# Metabolic enzyme levels in human TIG-3 fibroblasts after immortalization and Myc or RAS transformation (panel 1, part 1)

Normal human diploid TIG-3 fibroblasts were compared with three lines derived from them. The first was immortalized with telomerase (hTERT) and SV40 large and small T antigens, which inactivate p53 and Rb and alter PP2A. The other two were further transformed with either c-Myc or oncogenic H-RAS G12V. Metabolic enzymes were measured by targeted MRM, with each peptide quantified against a spiked heavy-isotope recombinant protein standard.

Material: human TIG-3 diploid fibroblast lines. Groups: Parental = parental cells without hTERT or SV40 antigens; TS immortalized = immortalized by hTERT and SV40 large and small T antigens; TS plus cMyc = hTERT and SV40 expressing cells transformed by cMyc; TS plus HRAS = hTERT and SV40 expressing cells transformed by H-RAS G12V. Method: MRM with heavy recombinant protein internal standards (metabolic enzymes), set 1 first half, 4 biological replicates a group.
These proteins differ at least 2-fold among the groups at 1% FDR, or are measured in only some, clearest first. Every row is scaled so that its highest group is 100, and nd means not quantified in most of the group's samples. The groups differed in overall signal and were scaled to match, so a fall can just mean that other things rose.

| gene | protein | Parental | TS immortalized | TS plus cMyc | TS plus HRAS |
| --- | --- | --- | --- | --- | --- |
| NDUFB8 | NADH dehydrogenase [ubiquinone] 1 beta subcomplex subunit 8, mitochondrial | 27 | 14 | 59 | 100 |
| GBE1 | 1,4-alpha-glucan-branching enzyme | 100 | 93 | 41 | 86 |
| ACAA1 | 3-ketoacyl-CoA thiolase, peroxisomal | 100 | 61 | 39 | 49 |
| GMDS | GDP-mannose 4,6 dehydratase | 97 | 100 | 87 | 47 |
| GAPDH | Glyceraldehyde-3-phosphate dehydrogenase | 100 | 78 | 47 | 71 |
| GALM | Galactose mutarotase | 100 | 90 | 76 | 49 |
| COQ6 | Ubiquinone biosynthesis monooxygenase COQ6, mitochondrial | 38 | 29 | 100 | 39 |
| NME7 | Nucleoside diphosphate kinase homolog 7 | 40 | 91 | 100 | 83 |
| CYC1 | Cytochrome c1, heme protein, mitochondrial | 47 | 49 | 62 | 100 |

Two respiratory-chain subunits, NDUFB8 of complex I and cytochrome c1 of complex III, are highest in the RAS-transformed line, while the coenzyme Q enzyme COQ6 peaks in the Myc line. Peroxisomal thiolase ACAA1 and GAPDH are highest in the parental fibroblasts. The derived lines are separately established stable lines, so some differences may reflect clonal or passage history rather than the oncogene alone.